Regional profile of polar metabolites in the aged C57BL/6N mouse brain (HILIC negative mode)

Ten brain regions were dissected from perfused 92-week-old male and female wild-type C57BL/6N mice, and polar metabolites were measured by hydrophilic interaction chromatography in negative ion mode. Levels are compared across regions, from the olfactory bulb and cortex to the brainstem.

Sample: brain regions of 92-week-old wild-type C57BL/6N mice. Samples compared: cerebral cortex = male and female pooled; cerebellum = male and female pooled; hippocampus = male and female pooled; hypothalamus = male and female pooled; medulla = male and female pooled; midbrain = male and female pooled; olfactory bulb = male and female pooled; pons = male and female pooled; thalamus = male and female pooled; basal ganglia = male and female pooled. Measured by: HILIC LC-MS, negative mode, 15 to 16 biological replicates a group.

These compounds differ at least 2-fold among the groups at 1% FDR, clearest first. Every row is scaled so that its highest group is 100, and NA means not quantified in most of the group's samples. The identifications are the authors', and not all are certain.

metabolite	cerebral cortex	cerebellum	hippocampus	hypothalamus	medulla	midbrain	olfactory bulb	pons	thalamus	basal ganglia
Homovanillic acid	5	2	4	26	5	10	48	13	31	100
Cytidine	42	13	40	5	7	10	100	5	11	26
Carnosine	6	7	6	6	10	8	100	9	8	10
Hexose phosphate	4	24	100	49	44	53	20	42	35	6
Thr-Ala	17	20	13	20	100	31	13	71	46	22
Ser-Thr	51	41	26	84	75	78	15	100	66	40
Ala-Thr	30	41	20	28	100	39	11	71	52	30
N-Acetylcarnosine	20	31	14	24	42	30	100	36	27	31
Mannose	14	40	100	73	49	62	33	54	37	22
Ser-Gly	61	45	30	82	51	91	22	100	90	36
N-Acetylglutamic acid	35	20	32	13	72	17	100	30	39	23
Saccharopine	38	45	30	49	100	57	50	63	51	43
Cystathionine	31	100	44	42	90	40	48	89	71	61
N-Isobutyrylglycine	21	26	29	23	100	30	16	71	30	20
Cholesterol sulfate	29	100	21	29	80	29	36	64	30	22
N-Acetylhistidine	100	68	92	62	23	37	96	29	48	95
Anserine	62	85	64	66	100	78	39	97	92	79
N-Acetylaspartic acid	61	48	46	34	39	35	100	24	29	47
Arginine	63	64	58	76	83	86	41	100	98	69
Guanine	29	100	23	33	37	32	31	30	28	26
Val-Ser	39	50	24	64	95	72	23	100	60	37
N-Acetylglucosamine 6-phosphate	46	30	30	28	31	61	100	45	40	31
Glucuronic acid	40	35	29	33	26	44	100	29	33	35
3'-AMP	36	100	88	31	72	19	29	14	20	54
Hypotaurine	46	36	100	36	25	17	35	26	37	55
Val-Glu	42	100	42	48	97	67	59	72	63	52
UMP	45	100	80	28	58	24	45	19	22	48
NAD+	78	32	19	30	17	25	56	19	30	100
Sorbose	30	78	100	81	78	93	71	61	69	52
UDP-glucose	85	79	57	60	64	32	73	31	51	100
gamma-Glutamyltyrosine	53	100	21	67	37	86	62	49	90	4
Arabitol	84	74	65	40	52	58	100	51	67	85
Glycyl-Valine	62	55	31	88	59	75	33	100	61	41
Gly-Asp	100	51	68	53	47	66	57	61	58	55
Salicyl alcohol	26	28	32	37	27	33	41	34	38	100
Valyl-Asparagine	67	74	19	64	74	100	24	76	46	29
Prostaglandin F2beta	53	45	62	50	29	59	100	24	28	33
Valyl-Threonine	70	70	43	87	87	94	34	100	79	50
ACES	59	71	57	39	32	38	100	34	50	53
gamma-Glutamylglutamine	96	97	71	57	31	44	55	32	72	100
2-Phosphoglyceric acid	42	18	23	20	18	28	100	20	22	29
13,14-Dihydro-15-keto-PGE2	39	21	83	43	29	35	100	18	12	60
Cellobiose	33	33	50	29	44	32	100	37	46	33
Pro-Ser	71	47	57	78	67	90	67	87	100	60
3-Hydroxyphenylacetic acid	36	32	37	44	41	56	37	41	48	100
Glu-Thr	94	46	59	100	45	82	58	59	62	68
Uracil	64	48	73	61	66	85	100	61	56	53
Leu-Gln	85	85	39	100	93	84	31	86	68	78
Cystine	65	85	39	100	64	96	57	64	88	53
4-Hydroxyphenyllactic acid	77	62	59	49	52	56	76	45	79	100
Glyceric acid	63	80	72	72	39	70	100	57	50	57
Dehydroascorbic acid	89	100	81	72	49	59	97	40	59	71
Glycerol 3-phosphate	50	76	44	51	63	70	49	52	100	72

Homovanillic acid, the main end product of dopamine metabolism, peaks in the basal ganglia, consistent with the dopaminergic innervation of the striatum. Carnosine, N-acetylcarnosine and cytidine are highest in the olfactory bulb. Hexose phosphate and mannose peak in the hippocampus.